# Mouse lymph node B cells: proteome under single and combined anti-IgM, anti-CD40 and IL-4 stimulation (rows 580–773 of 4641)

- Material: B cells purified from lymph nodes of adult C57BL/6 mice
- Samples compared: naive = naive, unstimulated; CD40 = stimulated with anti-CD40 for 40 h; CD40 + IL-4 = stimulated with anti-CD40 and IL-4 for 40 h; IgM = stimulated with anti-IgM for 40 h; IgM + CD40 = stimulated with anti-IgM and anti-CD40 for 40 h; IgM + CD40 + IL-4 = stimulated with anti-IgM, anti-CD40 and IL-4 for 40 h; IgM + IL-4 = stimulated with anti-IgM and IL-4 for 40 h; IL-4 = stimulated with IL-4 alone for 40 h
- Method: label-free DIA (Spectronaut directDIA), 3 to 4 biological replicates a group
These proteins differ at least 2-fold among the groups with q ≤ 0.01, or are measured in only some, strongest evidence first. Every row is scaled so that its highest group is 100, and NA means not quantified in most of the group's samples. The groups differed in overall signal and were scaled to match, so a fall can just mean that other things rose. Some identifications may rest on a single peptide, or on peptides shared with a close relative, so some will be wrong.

| Gene | Accession | naive | CD40 | CD40 + IL-4 | IgM | IgM + CD40 | IgM + CD40 + IL-4 | IgM + IL-4 | IL-4 |
| --- | --- | --- | --- | --- | --- | --- | --- | --- | --- |
| Hjurp | Q6PG16 | NA | 5 | 79 | 74 | 99 | 85 | 100 | 22 |
| Smap2 | Q7TN29 | 100 | 74 | 44 | 26 | 29 | 32 | 25 | 62 |
| Clasp1 | Q80TV8 | 22 | 45 | 72 | 94 | 99 | 100 | 96 | 54 |
| Prkca | P20444 | 18 | 25 | 60 | 100 | 64 | 93 | 98 | 46 |
| Rpl7 | P14148 | 22 | 54 | 72 | 97 | 100 | 97 | 93 | 52 |
| Ggnbp2 | Q5SV77 | 5 | NA | 100 | 28 | 47 | 96 | 74 | 27 |
| Hvcn1 | Q3U2S8 | 100 | 57 | 43 | 19 | 18 | 37 | 28 | 77 |
| Aurka | P97477 | NA | NA | 68 | 66 | 100 | 90 | 98 | 8 |
| Dclk2 | Q6PGN3 | 33 | 31 | 49 | 10 | NA | 24 | 42 | 100 |
| Spc25 | Q3UA16 | 13 | 30 | 68 | 81 | 88 | 88 | 100 | 39 |
| Pole4 | Q9CQ36 | NA | 18 | 51 | 82 | 100 | 72 | 53 | 4 |
| Ahnak | E9Q616 | 100 | 47 | 14 | 63 | 36 | 27 | 30 | 20 |
| Slc7a6 | Q8BGK6 | NA | 17 | 14 | 29 | 100 | 43 | 16 | 8 |
| Ly6e | Q64253 | 13 | 100 | 37 | 58 | 51 | 25 | 23 | 44 |
| Rps28 | P62858 | 33 | 64 | 31 | 97 | 100 | 59 | 35 | 23 |
| Gbp2 | Q9Z0E6 | 12 | 17 | 100 | 4 | 48 | 23 | 18 | 53 |
| Slc25a35 | Q5SWT3 | 100 | 47 | 66 | 8 | 5 | 5 | 13 | 93 |
| Anxa11 | P97384 | 100 | 75 | 34 | 43 | 34 | 28 | 27 | 54 |
| Gk | Q64516 | 21 | 25 | 46 | 34 | 40 | 100 | 82 | 39 |
| Mif | P34884 | 6 | 23 | 31 | 53 | 100 | 100 | 69 | 13 |
| Oxa1l | Q8BGA9 | 16 | 44 | 81 | 83 | 69 | 80 | 100 | 64 |
| Slfn9 | B1ARD6 | NA | 7 | 100 | 19 | 42 | 42 | 68 | 5 |
| Pdcd4 | Q61823 | 100 | 96 | 25 | 56 | 28 | 20 | 27 | 60 |
| Nudt8 | Q9CR24 | 68 | 32 | 70 | 13 | 11 | 18 | 45 | 100 |
| Cuedc2 | Q9CXX9 | 14 | 64 | 73 | 100 | 90 | 86 | 76 | 45 |
| Znf740 | Q6NZQ6 | 77 | 66 | 41 | 23 | 15 | 15 | 22 | 100 |
| Cdca5 | Q9CPY3 | NA | 12 | 72 | 100 | 91 | 83 | 80 | 28 |
| Ugdh | O70475 | 22 | 15 | 34 | 73 | 87 | 87 | 100 | 29 |
| Gtf2e2 | Q9D902 | 18 | 40 | 56 | 85 | 100 | 97 | 73 | 30 |
| Med30 | Q9CQI9 | 37 | 8 | 80 | 62 | 78 | 100 | 88 | 55 |
| Plek | Q9JHK5 | 53 | 76 | 27 | 100 | 100 | 56 | 40 | 28 |
| Rab4b | Q91ZR1 | 100 | 73 | 34 | 35 | 27 | 22 | 21 | 66 |
| Polr1b | P70700 | 21 | 53 | 85 | 70 | 100 | 94 | 97 | 59 |
| Abhd17a | Q99JW1 | 100 | 28 | 41 | 5 | NA | 21 | 35 | 79 |
| Tmc5 | Q32NZ6 | NA | 100 | 12 | 10 | 14 | 6 | 5 | 21 |
| Srpk1 | O70551 | 22 | 55 | 98 | 76 | 91 | 100 | 97 | 68 |
| Knop1 | Q9Z2Q2 | 13 | 25 | 86 | 70 | 93 | 100 | 95 | 38 |
| Ldlr | P35951 | NA | 15 | 61 | 48 | 88 | 100 | 89 | 18 |
| Pfdn6 | Q03958 | 51 | 14 | 62 | 92 | 100 | 80 | 68 | 63 |
| Dnmt1 | P13864 | 23 | 42 | 86 | 100 | 98 | 97 | 98 | 42 |
| Cars1 | Q9ER72 | 20 | 47 | 71 | 69 | 79 | 100 | 90 | 52 |
| Pkib | Q04758 | 5 | NA | 64 | NA | NA | 67 | 51 | 100 |
| Zc3h12d | Q8BIY3 | 39 | 43 | 81 | 9 | 21 | 21 | 18 | 100 |
| Tm6sf1 | P58749 | 100 | 63 | 18 | 15 | 9 | 8 | 12 | 51 |
| Kif11 | Q6P9P6 | NA | 14 | 68 | 100 | 91 | 88 | 90 | 25 |
| Fmnl3 | Q6ZPF4 | 8 | 24 | 100 | NA | NA | 67 | 85 | 62 |
| Paics | Q9DCL9 | 23 | 51 | 64 | 94 | 100 | 82 | 68 | 38 |
| Cbx1 | P83917 | 100 | 66 | 35 | 29 | 23 | 22 | 24 | 55 |
| Tbck | Q8BM85 | 100 | 60 | 49 | 17 | 17 | 18 | 29 | 97 |
| Gramd4 | Q8CB44 | 65 | 35 | 66 | 18 | 15 | 50 | 90 | 100 |
| Limd2 | Q8BGB5 | 100 | 76 | 30 | 26 | 19 | 20 | 21 | 34 |
| Hook1 | Q8BIL5 | 8 | 19 | 67 | 83 | 71 | 92 | 100 | 41 |
| Nsd2 | Q8BVE8 | NA | 2 | 47 | 72 | 100 | 58 | 40 | 9 |
| Znf598 | Q80YR4 | 17 | 48 | 87 | 78 | 92 | 100 | 96 | 60 |
| Ero1b | Q8R2E9 | 23 | 29 | 62 | 21 | 24 | 30 | 35 | 100 |
| Usp36 | B1AQJ2 | 15 | 24 | 99 | 62 | 94 | 100 | 91 | 50 |
| Prdx5 | P99029 | 100 | 67 | 28 | 28 | 27 | 24 | 24 | 45 |
| Pfkp | Q9WUA3 | 14 | 22 | 43 | 59 | 87 | 100 | 89 | 28 |
| Cmss1 | Q9CZT6 | 11 | 23 | 98 | 35 | 44 | 77 | 100 | 54 |
| Pitpnc1 | Q8K4R4 | 100 | 43 | 15 | 8 | 20 | 6 | 11 | 38 |
| Ssh1 | Q76I79 | 100 | 76 | 20 | 18 | 8 | 14 | 16 | 59 |
| Plaat3 | Q8R3U1 | 9 | 60 | 75 | 19 | 38 | 48 | 55 | 100 |
| Rubcn | Q80U62 | 100 | 77 | 86 | 20 | 25 | 33 | 48 | 89 |
| Sipa1 | P46062 | 100 | 82 | 44 | 39 | 28 | 22 | 30 | 79 |
| Cdc20 | Q9JJ66 | NA | 6 | 64 | 82 | 82 | 82 | 100 | 8 |
| Cad | B2RQC6 | 22 | 49 | 70 | 91 | 100 | 94 | 83 | 44 |
| Gins2 | Q9D600 | 28 | 8 | 65 | 83 | 90 | 97 | 100 | 45 |
| Mkln1 | O89050 | 15 | 32 | 76 | 76 | 87 | 100 | 86 | 56 |
| Dock8 | Q8C147 | 100 | 86 | 55 | 57 | 50 | 29 | 28 | 64 |
| Ccna2 | P51943 | NA | 9 | 73 | 96 | 100 | 87 | 76 | 20 |
| Cryl1 | Q99KP3 | 100 | 84 | 28 | 40 | 28 | 19 | 26 | 53 |
| Lmnb1 | P14733 | 100 | 74 | 31 | 31 | 26 | 22 | 23 | 51 |
| Dguok | Q9QX60 | 100 | 63 | 19 | 21 | 15 | 15 | 14 | 44 |
| Tpx2 | A2APB8 | NA | 11 | 83 | 82 | 89 | 100 | 89 | 21 |
| Ero1a | Q8R180 | 12 | 17 | 43 | 37 | 62 | 100 | 66 | 20 |
| Gimap1 | P70224 | 100 | 56 | 40 | 23 | 19 | 19 | 22 | 63 |
| Sipa1l1 | Q8C0T5 | 18 | 16 | 39 | 8 | 10 | 9 | 27 | 100 |
| Rad51 | Q08297 | NA | 13 | 52 | 85 | 100 | 87 | 73 | 15 |
| Tcp11l2 | Q8K1H7 | 100 | 36 | 6 | 9 | NA | NA | 6 | 41 |
| Kifap3 | P70188 | NA | NA | 68 | NA | 2 | 8 | 40 | 100 |
| Mthfs | Q9D110 | 95 | 100 | 24 | 23 | 15 | 15 | 18 | 60 |
| Prc1 | Q99K43 | NA | 11 | 90 | 92 | 92 | 92 | 100 | 33 |
| Ube2l6 | Q9QZU9 | 80 | 22 | 63 | 6 | 16 | 100 | 88 | 46 |
| Fn3krp | Q8K274 | 100 | 48 | 29 | 26 | 21 | 19 | 23 | 43 |
| Slc16a3 | P57787 | NA | NA | 48 | 30 | 57 | 100 | 94 | 7 |
| Znf263 | Q8CF60 | 72 | 39 | 76 | 9 | 14 | 27 | 37 | 100 |
| Ago1 | Q8CJG1 | 100 | 74 | 28 | 39 | 31 | 25 | 27 | 58 |
| Ncf4 | P97369 | 100 | 72 | 28 | 62 | 53 | 25 | 25 | 34 |
| Kdm2a | P59997 | 100 | 46 | 63 | 23 | 25 | 35 | 55 | 60 |
| Uhrf1 | Q8VDF2 | NA | 28 | 88 | 93 | 100 | 89 | 92 | 34 |
| Gemin4 | Q3URX8 | 23 | 43 | 81 | 79 | 99 | 100 | 94 | 45 |
| Msl3 | Q9WVG9 | 100 | 7 | 29 | 48 | 29 | 27 | 21 | 19 |
| Mgst3 | Q9CPU4 | 100 | 53 | 13 | 10 | 8 | 9 | 13 | 31 |
| Psme3 | P61290 | 27 | 55 | 70 | 91 | 100 | 95 | 81 | 45 |
| Eri1 | Q7TMF2 | 100 | 20 | 16 | 21 | 22 | 18 | 17 | 12 |
| Fpgs | P48760 | 7 | 24 | 65 | 49 | 86 | 100 | 88 | 23 |
| Lgals3 | P16110 | 100 | 39 | 32 | NA | 9 | 32 | 30 | 40 |
| Rubcnl | Q3TD16 | 89 | 91 | 28 | 60 | 53 | 17 | 38 | 100 |
| Chmp1b1 | Q99LU0 | 57 | 57 | 50 | 23 | 19 | 33 | 45 | 100 |
| Pole2 | O54956 | NA | 6 | 86 | 49 | 60 | 90 | 100 | 29 |
| Fam111a | Q9D2L9 | NA | 14 | 56 | 89 | 100 | 81 | 77 | 18 |
| Apoa1 | Q00623 | 57 | 100 | 21 | 17 | 15 | 9 | 10 | 36 |
| Ncaph | Q8C156 | NA | 20 | 78 | 100 | 89 | 97 | 97 | 23 |
| Dnajc21 | E9Q8D0 | 15 | 41 | 77 | 71 | 95 | 100 | 80 | 61 |
| Evi2b | Q8VD58 | 80 | 100 | 33 | 42 | 31 | 22 | 22 | 56 |
| Itga6 | Q61739 | 5 | 17 | 66 | 31 | 27 | 79 | 82 | 100 |
| Nsl1 | Q8K305 | NA | 7 | 90 | 99 | 92 | 100 | 95 | 16 |
| Cdk1 | P11440 | NA | 16 | 51 | 89 | 100 | 97 | 87 | 15 |
| Ndrg1 | Q62433 | 13 | 12 | 25 | 43 | 42 | 89 | 100 | 20 |
| Rprd1b | Q9CSU0 | 100 | 59 | 28 | 33 | 30 | 23 | 23 | 41 |
| Larp4b | Q6A0A2 | 22 | 52 | 80 | 76 | 90 | 100 | 98 | 60 |
| Pip4k2a | O70172 | 93 | 100 | 32 | 42 | 32 | 19 | 21 | 63 |
| Mreg | Q6NVG5 | 5 | 54 | 94 | 73 | 100 | 69 | 39 | 24 |
| Abi2 | P62484 | NA | NA | NA | NA | 3 | 41 | 100 | NA |
| Acox3 | Q9EPL9 | 80 | 100 | 50 | 48 | 33 | 22 | 32 | 89 |
| Zmynd11 | Q8R5C8 | 100 | 63 | 28 | 28 | 20 | 18 | 19 | 47 |
| Ezh1 | P70351 | 100 | 46 | 28 | 11 | 7 | 12 | 16 | 63 |
| Nadk | P58058 | 14 | 78 | 33 | 55 | 100 | 46 | 42 | 29 |
| Ccnb1 | P24860 | NA | NA | 57 | 81 | 100 | 98 | 94 | 13 |
| Cnr2 | P47936 | 18 | 50 | 48 | NA | NA | 10 | 14 | 100 |
| Recql4 | Q75NR7 | NA | NA | 71 | 53 | 75 | 80 | 100 | 9 |
| Pcyox1 | Q9CQF9 | 100 | 53 | 19 | 25 | 20 | 16 | 16 | 32 |
| Gdpgp1 | Q3TLS3 | 100 | 47 | 22 | 12 | 5 | 11 | 16 | 25 |
| Ankrd28 | Q505D1 | 5 | 72 | 92 | 79 | 87 | 100 | 92 | 90 |
| Pxk | Q8BX57 | 88 | 60 | 76 | 31 | 23 | 44 | 49 | 100 |
| Hspa9 | P38647 | 26 | 52 | 69 | 86 | 96 | 100 | 88 | 48 |
| Cd82 | P40237 | 21 | 70 | 100 | 37 | 61 | 27 | 20 | 36 |
| Rad51ap1 | Q8C551 | NA | 17 | 73 | 68 | 70 | 84 | 100 | 25 |
| Plgrkt | Q9D3P8 | 100 | 68 | 46 | 34 | 19 | 22 | 25 | 83 |
| Stard3 | Q61542 | 100 | 33 | 52 | 10 | 18 | 28 | 36 | 76 |
| Cdca2 | Q14B71 | NA | 8 | 89 | 49 | 74 | 75 | 100 | 14 |
| Pask | Q8CEE6 | NA | 13 | 68 | 90 | 100 | 87 | 92 | 18 |
| Grpel2 | O88396 | 15 | 36 | 84 | 65 | 89 | 100 | 77 | 44 |
| Haspin | Q9Z0R0 | NA | 8 | 100 | 22 | 62 | 64 | 95 | 34 |
| Eeig1 | Q78T81 | 57 | 51 | 22 | 9 | NA | 7 | 11 | 100 |
| Kif20b | Q80WE4 | NA | 15 | 69 | 89 | 100 | 96 | 96 | 18 |
| Slc38a2 | Q8CFE6 | 8 | 14 | 66 | 74 | 100 | 61 | 46 | 23 |
| Cit | P49025 | NA | 8 | 76 | 100 | 88 | 73 | 85 | 11 |
| Icam2 | P35330 | 84 | 100 | 49 | 48 | 34 | 23 | 27 | 99 |
| Gtf2e1 | Q9D0D5 | 26 | 40 | 74 | 69 | 76 | 99 | 100 | 52 |
| Bms1 | Q6PGF5 | 26 | 51 | 84 | 82 | 100 | 98 | 86 | 51 |
| Ms4a1 | P19437 | 41 | 100 | 50 | 57 | 37 | 21 | 24 | 88 |
| Acot2 | Q9QYR9 | 100 | 76 | 31 | 31 | 29 | 22 | 23 | 54 |
| Znf608 | Q56A10 | 15 | 18 | 100 | 26 | 25 | 36 | 23 | 72 |
| Arid3b | Q9Z1N7 | 79 | 48 | 100 | 7 | 17 | 38 | 42 | 62 |
| Iap | P03975 | 4 | 40 | 88 | 67 | 57 | 85 | 100 | 84 |
| Cst3 | P21460 | 100 | 8 | 7 | 28 | 33 | 26 | 11 | 8 |
| Sts | P50427 | 100 | 45 | 74 | 29 | 13 | 25 | 90 | 92 |
| Ube2c | Q9D1C1 | NA | 17 | 56 | 88 | 100 | 72 | 64 | 9 |
| Pdcd11 | Q6NS46 | 27 | 57 | 82 | 88 | 100 | 98 | 96 | 52 |
| Il2ra | P01590 | NA | 15 | 61 | 53 | 100 | 84 | 34 | 9 |
| H2-Ab1 | P14483 | 24 | 49 | 65 | 22 | 20 | 45 | 48 | 100 |
| Abhd6 | Q8R2Y0 | 16 | 24 | 27 | 100 | 52 | 58 | 70 | 29 |
| Znrd2 | P56873 | 6 | 23 | 46 | 82 | 100 | 86 | 84 | 26 |
| Ap3m2 | Q8R2R9 | 77 | 100 | 16 | 8 | 6 | 13 | 13 | 50 |
| Setdb2 | Q8C267 | 100 | 65 | 16 | 24 | 23 | 13 | 12 | 42 |
| Cd37 | Q61470 | 55 | 100 | 44 | 68 | 57 | 21 | 21 | 70 |
| Icoslg | Q9JHJ8 | 30 | 100 | 7 | 3 | 4 | NA | NA | 8 |
| Ppm1m | Q8BU27 | 100 | 22 | 14 | 16 | 14 | 9 | 12 | 35 |
| Wdr77 | Q99J09 | 23 | 54 | 50 | 88 | 100 | 71 | 56 | 34 |
| Fchsd1 | Q6PFY1 | 100 | 44 | 40 | NA | 11 | 22 | 26 | 80 |
| Aurkb | O70126 | NA | 15 | 80 | 92 | 100 | 92 | 85 | 27 |
| Pik3c2b | E9QAN8 | 100 | 46 | 38 | 14 | 14 | 10 | 14 | 59 |
| Zfpm1 | O35615 | NA | 12 | 64 | 44 | 49 | 59 | 100 | 56 |
| Slc25a17 | O70579 | 18 | 53 | 75 | 89 | 100 | 80 | 62 | 41 |
| Ebf1 | Q07802 | 100 | 61 | 37 | 37 | 34 | 24 | 17 | 38 |
| Ptgr1 | Q91YR9 | 100 | 78 | 18 | 19 | 15 | 12 | 12 | 39 |
| Abcg3 | Q99P81 | 100 | 20 | NA | NA | NA | 25 | NA | 3 |
| Pinx1 | Q9CZX5 | 16 | 58 | 98 | 80 | 85 | 100 | 92 | 75 |
| Cd40 | P27512 | 26 | 57 | 100 | 25 | 36 | 22 | 18 | 43 |
| Alcam | Q61490 | 17 | 52 | 41 | 89 | 100 | 63 | 57 | 65 |
| Minpp1 | Q9Z2L6 | 8 | 10 | 81 | 56 | 84 | 99 | 100 | 23 |
| Dcxr | Q91X52 | 100 | 68 | 38 | 34 | 24 | 24 | 25 | 60 |
| Fam53c | Q8BXQ8 | 31 | 100 | 18 | 7 | 15 | 9 | 7 | 20 |
| Bpnt2 | Q80V26 | 16 | 35 | 97 | 54 | 54 | 69 | 100 | 70 |
| Dffa | O54786 | 100 | 53 | 29 | 23 | 20 | 22 | 21 | 56 |
| Gna14 | P30677 | 3 | 11 | 60 | 10 | 4 | 25 | 41 | 100 |
| Shcbp1 | Q9Z179 | NA | 15 | 87 | 87 | 100 | 94 | 81 | 20 |
| Sirt7 | Q8BKJ9 | 100 | 50 | 27 | 27 | 25 | 22 | 21 | 40 |
| Dolpp1 | Q9JMF7 | 100 | 17 | 19 | 4 | 8 | 8 | 7 | 16 |
| Cbx6 | Q9DBY5 | 51 | 28 | 41 | 18 | 7 | 50 | 100 | 50 |
| Nip7 | Q9CXK8 | 24 | 43 | 90 | 82 | 97 | 100 | 85 | 48 |
| Arhgap24 | Q8C4V1 | 43 | 74 | 14 | 98 | 100 | 16 | 24 | NA |
| Gatd3 | Q9D172 | 100 | 79 | 45 | 41 | 32 | 28 | 29 | 68 |
| Tnrc6a | Q3UHK8 | 14 | 33 | 98 | 62 | 76 | 100 | 88 | 37 |
| Trim14 | Q8BVW3 | 79 | 34 | 43 | 20 | 26 | 12 | 26 | 100 |
| Ankrd52 | Q8BTI7 | NA | 23 | 72 | 81 | 100 | 95 | 81 | 16 |
| S1pr4 | Q9Z0L1 | 37 | 18 | 31 | 6 | NA | 6 | 14 | 100 |
| Cep55 | Q8BT07 | NA | 17 | 72 | 100 | 96 | 96 | 91 | 21 |
| Gimap4 | Q99JY3 | 100 | 66 | 50 | 25 | 34 | 31 | 25 | 55 |
| Hmces | Q8R1M0 | 75 | 53 | 16 | 24 | NA | 4 | 17 | 100 |
| Imp3 | Q921Y2 | 19 | 53 | 70 | 88 | 100 | 91 | 71 | 43 |
| Nhej1 | Q3KNJ2 | 100 | 87 | 43 | 20 | 10 | 12 | 31 | 93 |
| Rlim | Q9WTV7 | 14 | 44 | 86 | 70 | 90 | 100 | 94 | 54 |